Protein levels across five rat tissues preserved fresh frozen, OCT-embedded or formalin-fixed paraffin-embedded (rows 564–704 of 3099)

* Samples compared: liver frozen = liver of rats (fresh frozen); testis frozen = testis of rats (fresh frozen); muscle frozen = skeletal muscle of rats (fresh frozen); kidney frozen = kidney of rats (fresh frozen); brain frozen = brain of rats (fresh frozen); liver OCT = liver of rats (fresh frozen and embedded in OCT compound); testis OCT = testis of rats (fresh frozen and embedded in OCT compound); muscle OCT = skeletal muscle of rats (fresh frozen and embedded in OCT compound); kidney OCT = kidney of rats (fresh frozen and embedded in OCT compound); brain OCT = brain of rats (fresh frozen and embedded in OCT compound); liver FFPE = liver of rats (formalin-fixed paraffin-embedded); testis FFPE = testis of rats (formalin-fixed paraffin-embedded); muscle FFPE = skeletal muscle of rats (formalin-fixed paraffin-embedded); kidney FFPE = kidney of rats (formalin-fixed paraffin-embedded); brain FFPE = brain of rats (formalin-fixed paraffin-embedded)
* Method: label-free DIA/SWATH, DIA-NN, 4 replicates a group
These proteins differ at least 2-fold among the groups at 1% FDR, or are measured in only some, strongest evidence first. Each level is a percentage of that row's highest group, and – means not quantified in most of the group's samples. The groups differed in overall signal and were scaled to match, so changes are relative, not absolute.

gene,accession,name,liver frozen,testis frozen,muscle frozen,kidney frozen,brain frozen,liver OCT,testis OCT,muscle OCT,kidney OCT,brain OCT,liver FFPE,testis FFPE,muscle FFPE,kidney FFPE,brain FFPE
Adi1,Q562C9,Acireductone dioxygenase,92,14,–,26,7,86,14,28,29,8,100,9,–,24,20
Atp6v1c1,Q5FVI6,V-type proton ATPase subunit C 1,6,10,10,51,91,6,12,12,37,100,–,7,6,17,40
Capns1,Q64537,Calpain small subunit 1,14,21,82,34,58,22,19,100,46,36,21,25,85,44,34
Pld3,Q5FVH2,5'-3' exonuclease PLD3,9,4,–,12,58,11,–,–,12,91,25,11,–,30,100
Hp,P06866,Haptoglobin,100,20,33,47,19,45,39,15,29,9,28,35,9,47,7
Vapb,Q9Z269,Vesicle-associated membrane protein-associated protein B,31,25,100,24,78,32,26,92,26,53,18,16,48,11,34
Apoa2,P04638,Apolipoprotein A-II,100,24,14,31,23,34,25,14,26,8,32,10,–,18,3
Ywhae,P62260,14-3-3 protein epsilon,22,54,33,20,82,19,48,35,21,100,20,61,49,22,90
Slc25a20,P97521,Mitochondrial carnitine/acylcarnitine carrier protein,50,27,40,32,12,100,42,39,37,13,22,9,19,9,7
Mtdh,Q9Z1W6,Protein LYRIC,100,19,67,30,32,79,19,47,29,36,76,15,56,26,37
Ivd,P12007,"Isovaleryl-CoA dehydrogenase, mitochondrial",64,14,67,100,18,95,16,52,80,22,91,15,42,65,22
Gnb2,P54313,Guanine nucleotide-binding protein G(I)/G(S)/G(T) subunit beta-2,7,9,6,18,83,7,9,8,19,100,6,6,–,13,59
Sts,P15589,Steryl-sulfatase,82,17,–,15,19,61,20,13,17,6,100,44,68,47,15
Gmfb,Q63228,Glia maturation factor beta,22,58,16,32,80,25,59,11,32,100,15,31,–,15,45
Lgmn,Q9R0J8,Legumain,14,9,–,69,3,9,8,–,100,–,12,7,–,44,5
Gsn,Q68FP1,Gelsolin,13,27,55,72,50,11,24,100,61,34,10,17,50,55,40
Hbb,P02091,Hemoglobin subunit beta-1,62,23,22,35,46,46,15,15,38,36,6,5,1,100,26
Aldh5a1,P51650,"Succinate-semialdehyde dehydrogenase, mitochondrial",17,–,35,6,100,42,4,17,6,64,34,–,19,7,76
Cdc42,Q8CFN2,Cell division control protein 42 homolog,38,36,32,52,100,29,30,27,50,96,16,15,16,24,38
Mapre3,Q5XIT1,Microtubule-associated protein RP/EB family member 3,3,20,11,3,100,2,18,19,3,90,–,10,9,–,37
P01835,P01835,"Ig kappa chain C region, B allele",60,90,36,36,9,42,92,89,50,18,39,70,55,100,20
Lsamp,Q62813,Limbic system-associated membrane protein,–,–,–,1,72,–,–,–,–,74,–,–,–,–,100
Ahcyl1,B5DFN2,S-adenosylhomocysteine hydrolase-like protein 1,4,9,–,17,93,3,10,–,16,49,6,10,–,16,100
Gsto1,Q9Z339,Glutathione S-transferase omega-1,73,35,70,95,59,100,30,44,78,57,61,14,38,38,26
Ces1c,P10959,Carboxylesterase 1C,44,100,24,35,11,61,96,63,55,15,52,84,43,59,22
Serpina1,P17475,Alpha-1-antiproteinase,68,85,59,32,15,40,100,61,46,14,27,43,34,33,7
Pdia6,Q63081,Protein disulfide-isomerase A6,93,55,11,20,14,100,60,14,22,17,47,42,11,17,13
Tmsb4x,P62329,Thymosin beta-4,33,48,29,41,100,27,43,17,31,91,7,13,–,5,13
Dynlrb1,P62628,Dynein light chain roadblock-type 1,15,24,32,26,100,11,24,22,24,75,17,27,32,23,69
Anxa6,P48037,Annexin A6,37,28,100,22,39,48,29,75,26,19,41,26,66,33,22
Uchl3,Q91Y78,Ubiquitin carboxyl-terminal hydrolase isozyme L3,23,100,66,18,34,22,89,61,19,32,18,63,41,13,38
Hmgcl,P97519,"Hydroxymethylglutaryl-CoA lyase, mitochondrial",68,11,18,70,8,100,11,28,69,8,58,11,–,30,5
Cyb5r1,Q5EB81,NADH-cytochrome b5 reductase 1,–,26,64,14,30,–,33,100,17,28,–,24,65,12,19
Tnnt1,Q7TNB2,"Troponin T, slow skeletal muscle",–,–,100,–,<1,–,–,6,–,–,–,–,13,–,–
Dmgdh,Q63342,"Dimethylglycine dehydrogenase, mitochondrial",100,6,–,27,–,77,1,–,28,2,71,<1,–,29,–
Slc2a3,Q07647,"Solute carrier family 2, facilitated glucose transporter member 3",–,83,–,–,10,–,100,–,–,16,–,26,–,–,6
Cdk5rap2,Q9JLH5,CDK5 regulatory subunit-associated protein 2,–,12,100,–,<1,–,19,10,–,9,–,13,18,–,–
Ptbp1,Q00438,Polypyrimidine tract-binding protein 1,43,54,–,40,8,38,48,–,43,8,44,51,–,34,100
Slc3a2,Q794F9,Amino acid transporter heavy chain SLC3A2,4,77,–,88,86,9,77,–,65,91,6,89,–,55,100
Prp4k,Q5RKH1,Serine/threonine-protein kinase PRP4 homolog,4,7,44,5,3,–,8,100,3,–,–,5,90,–,5
Rpl35a,P04646,Large ribosomal subunit protein eL33,45,19,11,23,13,52,31,16,24,16,100,42,39,31,22
Rnaseh2a,Q5U209,Ribonuclease H2 subunit A,–,<1,–,<1,–,<1,–,–,–,–,–,<1,100,–,–
Gls,P13264,"Glutaminase kidney isoform, mitochondrial",–,5,6,40,77,–,3,–,29,100,–,5,–,22,50
Fxr1,Q5XI81,RNA-binding protein FXR1,11,83,32,11,11,10,65,29,12,12,8,100,45,18,13
Anxa4,P55260,Annexin A4,13,12,45,100,20,45,14,91,95,46,46,12,79,76,28
Lman1,Q62902,Protein ERGIC-53,100,17,14,18,6,74,14,9,17,6,77,23,16,25,11
Prxl2a,Q6AXX6,Peroxiredoxin-like 2A,26,97,16,10,37,34,100,17,10,31,14,32,–,–,10
Carnmt1,Q5BJZ6,Carnosine N-methyltransferase,–,–,74,–,–,2,2,84,–,–,3,–,100,–,–
Pabpc1,Q9EPH8,Polyadenylate-binding protein 1,36,100,14,18,18,26,93,15,16,17,28,82,15,12,15
Abhd10,Q5I0K5,"Palmitoyl-protein thioesterase ABHD10, mitochondrial",–,54,–,5,19,–,53,–,6,18,25,100,–,10,53
Timm13,P62076,Mitochondrial import inner membrane translocase subunit Tim13,88,66,92,100,61,66,41,33,68,44,8,8,–,12,6
Psme2,Q63798,Proteasome activator complex subunit 2,96,26,17,45,14,100,28,31,48,13,61,17,23,31,14
Immt,Q3KR86,MICOS complex subunit Mic60,17,37,100,55,44,15,34,59,48,46,12,30,39,41,41
Rpl27a,P18445,Large ribosomal subunit protein uL15,57,29,21,23,13,36,25,15,20,13,100,61,36,39,29
Synj1,Q62910,Synaptojanin-1,<1,<1,–,<1,17,2,<1,–,1,21,1,2,100,5,14
Tpm4,P09495,Tropomyosin alpha-4 chain,40,13,34,100,28,29,11,25,100,21,24,10,28,98,28
Vapa,Q9Z270,Vesicle-associated membrane protein-associated protein A,62,100,89,24,50,49,88,53,30,55,29,44,32,15,28
Hba1,P01946,Hemoglobin subunit alpha-1/2,69,29,27,45,61,57,20,22,49,54,7,4,2,100,28
Macf1,D3ZHV2,Microtubule-actin cross-linking factor 1,4,7,100,6,12,4,7,–,6,14,3,10,50,8,16
Prdx5,Q9R063,"Peroxiredoxin-5, mitochondrial",66,22,100,88,80,72,19,51,62,52,43,13,34,44,36
Dnm1l,O35303,Dynamin-1-like protein,12,20,38,20,100,13,22,35,20,95,13,22,27,18,63
Rpl29,P25886,Large ribosomal subunit protein eL29,39,26,28,14,10,38,28,18,17,12,100,54,41,25,21
Tagln,P31232,Transgelin,6,100,29,26,7,12,54,17,46,13,7,19,24,24,13
Enoph1,Q5PPH0,Enolase-phosphatase E1,9,40,16,12,100,19,41,–,13,92,15,22,–,–,35
Pcna,P04961,Proliferating cell nuclear antigen,31,100,–,16,8,19,100,–,15,–,23,89,–,12,–
Xpnpep1,O54975,Xaa-Pro aminopeptidase 1,14,100,11,53,18,15,97,12,41,21,16,95,10,33,18
Fn1,P04937,Fibronectin,78,29,26,35,12,54,30,32,49,10,86,45,62,100,18
Cct3,Q6P502,T-complex protein 1 subunit gamma,26,97,14,21,32,31,100,17,23,32,27,88,15,18,27
Csad,Q64611,Cysteine sulfinic acid decarboxylase,7,–,–,5,2,80,–,2,10,2,100,3,–,11,3
Plxna3,D3ZPX4,Plexin-A3,20,4,35,8,11,100,7,54,8,19,27,3,21,–,9
Lamb2,P15800,Laminin subunit beta-2,5,30,75,69,24,5,30,84,69,27,8,46,97,100,53
Adh5,P12711,Alcohol dehydrogenase class-3,100,31,32,22,25,73,33,24,26,21,52,29,27,22,25
Arpc5l,A1L108,Actin-related protein 2/3 complex subunit 5-like protein,15,11,10,36,71,19,15,20,28,100,16,12,10,23,52
Hspb6,P97541,Heat shock protein beta-6,–,–,100,–,–,–,–,18,–,1,–,–,81,–,–
Dync1i1,Q63100,Cytoplasmic dynein 1 intermediate chain 1,–,4,–,–,20,–,3,–,–,19,–,4,100,–,17
Rpl34,P11250,Large ribosomal subunit protein eL34,39,20,16,23,12,43,24,19,20,15,100,60,37,38,27
Hnrnpk,P61980,Heterogeneous nuclear ribonucleoprotein K,37,86,19,41,34,33,81,14,35,37,52,100,19,43,65
Rabggta,Q08602,Geranylgeranyl transferase type-2 subunit alpha,22,10,51,29,66,36,13,73,25,61,50,22,100,44,73
Ttr,P02767,Transthyretin,57,60,36,86,9,64,61,35,64,10,100,68,32,71,12
Retsat,Q8VHE9,"All-trans-retinol 13,14-reductase",55,14,–,47,6,100,37,52,74,11,78,19,–,34,–
Clic1,Q6MG61,Chloride intracellular channel protein 1,4,6,6,99,2,5,6,–,100,3,5,4,–,58,3
Ppib,P24368,Peptidyl-prolyl cis-trans isomerase B,100,31,13,28,18,66,28,10,25,15,25,16,5,14,10
P11517,P11517,Hemoglobin subunit beta-2,100,46,41,55,70,80,23,25,67,56,5,3,2,88,24
Rbp4,P04916,Retinol-binding protein 4,16,6,27,100,3,16,7,7,45,3,24,6,–,30,–
Ugdh,O70199,UDP-glucose 6-dehydrogenase,49,2,73,55,–,100,3,–,42,–,81,3,–,32,20
Ckmt2,P09605,"Creatine kinase S-type, mitochondrial",–,–,100,–,2,–,5,39,–,–,–,–,40,–,–
Cygb,Q921A4,Cytoglobin,4,6,–,84,61,11,13,–,100,32,20,13,–,72,64
Sh3glb1,Q6AYE2,Endophilin-B1,12,100,43,17,38,11,100,42,21,39,15,78,–,18,30
Rpl13,P41123,Large ribosomal subunit protein eL13,53,24,15,24,13,49,30,14,23,16,100,47,29,32,25
Rpl23,P62832,Large ribosomal subunit protein uL14,55,29,16,21,12,46,28,13,20,14,100,52,33,30,25
Crat,Q704S8,Carnitine O-acetyltransferase,17,91,99,33,17,8,92,100,37,17,12,49,58,22,13
Galk2,Q5XIG6,N-acetylgalactosamine kinase,32,14,–,100,18,46,15,–,95,17,47,9,14,63,12
Rpn2,P25235,Dolichyl-diphosphooligosaccharide--protein glycosyltransferase subunit 2,100,45,17,24,14,90,41,19,27,16,82,60,18,35,19
A1m,Q63041,Alpha-1-macroglobulin,100,23,17,19,20,52,23,19,40,21,27,8,13,37,11
Crbn,Q56AP7,Protein cereblon,–,2,–,5,10,–,6,70,5,9,6,7,100,6,20
Tpt1,P63029,Translationally-controlled tumor protein,66,38,100,29,35,53,32,87,31,39,38,22,66,16,29
Dnph1,O35820,5-hydroxymethyl-dUMP N-hydrolase,22,95,–,14,21,28,88,–,10,15,37,100,–,12,21
Arpc1a,Q99PD4,Actin-related protein 2/3 complex subunit 1A,15,13,11,23,57,18,14,17,24,100,22,16,13,24,62
Banf1,Q9R1T1,Barrier-to-autointegration factor,12,66,100,22,13,11,50,87,25,17,18,46,52,27,32
Smpx,Q925F0,Small muscular protein,–,20,100,–,–,–,19,42,–,–,–,4,13,–,–
Cyp51a1,Q64654,Lanosterol 14-alpha demethylase,100,22,–,8,19,74,23,–,9,16,45,20,–,–,–
Prdx4,Q9Z0V5,Peroxiredoxin-4,95,88,13,13,10,89,74,19,18,9,100,99,20,23,27
Slc2a1,P11167,"Solute carrier family 2, facilitated glucose transporter member 1",–,4,–,12,100,–,5,–,15,83,–,8,–,17,57
Pbxip1,A2VD12,Pre-B-cell leukemia transcription factor-interacting protein 1,8,14,96,10,13,12,7,72,7,11,14,10,100,16,22
Ftcd,O88618,Formimidoyltransferase-cyclodeaminase,74,–,–,<1,–,79,–,–,1,3,100,–,–,1,–
Rtn1,Q64548,Reticulon-1,–,8,–,–,100,–,6,–,–,97,–,6,–,–,85
Col11a1,P20909,Collagen alpha-1(XI) chain,<1,<1,16,1,–,–,3,100,1,–,1,–,–,<1,–
Mapk3,P21708,Mitogen-activated protein kinase 3,12,86,18,22,84,15,94,–,27,81,17,100,–,23,84
Hspa8,P63018,Heat shock cognate 71 kDa protein,54,29,79,48,100,39,27,79,41,86,29,22,51,29,61
Gkap1,Q5XIG5,G kinase-anchoring protein 1,2,100,–,–,–,3,82,–,–,–,–,32,–,–,–
Apoa4,P02651,Apolipoprotein A-IV,72,74,45,100,14,58,59,43,65,11,29,21,–,27,6
Ace,P47820,Angiotensin-converting enzyme,–,96,–,6,7,–,100,–,3,2,–,81,–,7,11
Prkacb,P68182,cAMP-dependent protein kinase catalytic subunit beta,13,8,18,9,79,11,15,–,12,100,18,21,35,26,86
Cct2,Q5XIM9,T-complex protein 1 subunit beta,26,100,17,21,31,27,89,16,21,29,27,85,16,18,28
Cyp4a2/Cyp4a14,P20816,Cytochrome P450 4A2,7,–,–,82,–,12,–,–,95,–,16,–,–,100,–
Pcca,P14882,"Propionyl-CoA carboxylase alpha chain, mitochondrial",45,11,46,100,17,81,13,30,94,18,85,14,32,95,26
Slc25a18,Q505J6,Mitochondrial glutamate carrier 2,30,12,–,5,83,35,10,–,4,100,16,5,–,–,29
Epb41l1,Q9WTP0,Band 4.1-like protein 1,3,6,–,27,90,5,15,–,25,100,7,6,–,45,75
Ndufs2,Q641Y2,"NADH dehydrogenase [ubiquinone] iron-sulfur protein 2, mitochondrial",21,14,100,63,68,28,13,74,53,55,23,17,52,56,58
Slc27a1,P97849,Long-chain fatty acid transport protein 1,11,90,29,8,91,12,95,20,16,75,13,100,–,18,82
Dhcr7,Q9Z2Z8,7-dehydrocholesterol reductase,100,24,–,12,8,91,25,–,19,8,89,19,–,19,–
Coq3,Q63159,"Ubiquinone biosynthesis O-methyltransferase, mitochondrial",24,12,100,14,10,21,13,48,15,12,29,18,43,27,21
Aox1,Q9Z0U5,Aldehyde oxidase 1,93,12,–,3,–,42,10,100,–,–,35,13,–,–,–
Tomm70,Q75Q39,Mitochondrial import receptor subunit TOM70,37,41,20,28,100,33,43,19,25,97,14,17,–,12,43
Fscn1,P85845,Fascin,13,2,5,3,98,–,3,11,3,100,4,–,5,4,67
Park7,O88767,Parkinson disease protein 7 homolog,16,37,86,30,30,21,35,100,25,24,22,30,82,21,26
Ak3,P29411,"GTP:AMP phosphotransferase AK3, mitochondrial",35,20,31,100,14,52,23,17,91,18,42,22,23,54,16
Ilf2,Q7TP98,Interleukin enhancer-binding factor 2,8,42,–,14,22,8,41,–,12,29,18,100,12,32,45
Sdha,Q920L2,"Succinate dehydrogenase [ubiquinone] flavoprotein subunit, mitochondrial",44,14,100,93,44,56,15,67,82,34,54,16,52,66,37
Prkra,Q4V8C7,Interferon-inducible double-stranded RNA-dependent protein kinase activator A,11,100,–,45,40,21,94,–,41,24,30,96,–,33,38
Trdn,Q9QX75,Triadin,–,3,40,–,–,–,3,100,–,–,–,4,33,–,–
Mme,P07861,Neprilysin,–,3,–,35,3,–,2,–,100,–,–,2,–,78,–
Nqo2,Q6AY80,Ribosyldihydronicotinamide dehydrogenase [quinone],18,18,–,100,–,68,15,43,86,14,51,–,–,21,–
Sult1c2a,Q9WUW9,Sulfotransferase 1C2A,13,–,–,82,–,10,–,–,100,–,8,–,–,95,–
Grb2,P62994,Growth factor receptor-bound protein 2,26,16,38,26,87,21,13,45,21,100,35,23,47,29,96
Akap2,Q5U301,A-kinase anchor protein 2,5,16,–,100,28,12,16,–,94,10,14,14,–,61,24
Lin7c,Q792I0,Protein lin-7 homolog C,10,7,–,43,52,11,6,–,41,40,16,8,–,54,100
Dctn1,P28023,Dynactin subunit 1,10,57,17,33,94,16,56,31,32,100,19,66,–,38,86
Atp2b4,Q64542,Plasma membrane calcium-transporting ATPase 4,13,14,–,10,62,–,11,–,7,100,–,18,–,14,80
Cand2,Q9R0L4,Cullin-associated NEDD8-dissociated protein 2,–,5,68,–,–,–,9,100,–,–,–,12,100,–,–
Rufy3,Q5FVJ0,Protein RUFY3,5,17,–,31,100,7,17,–,28,81,4,18,–,19,54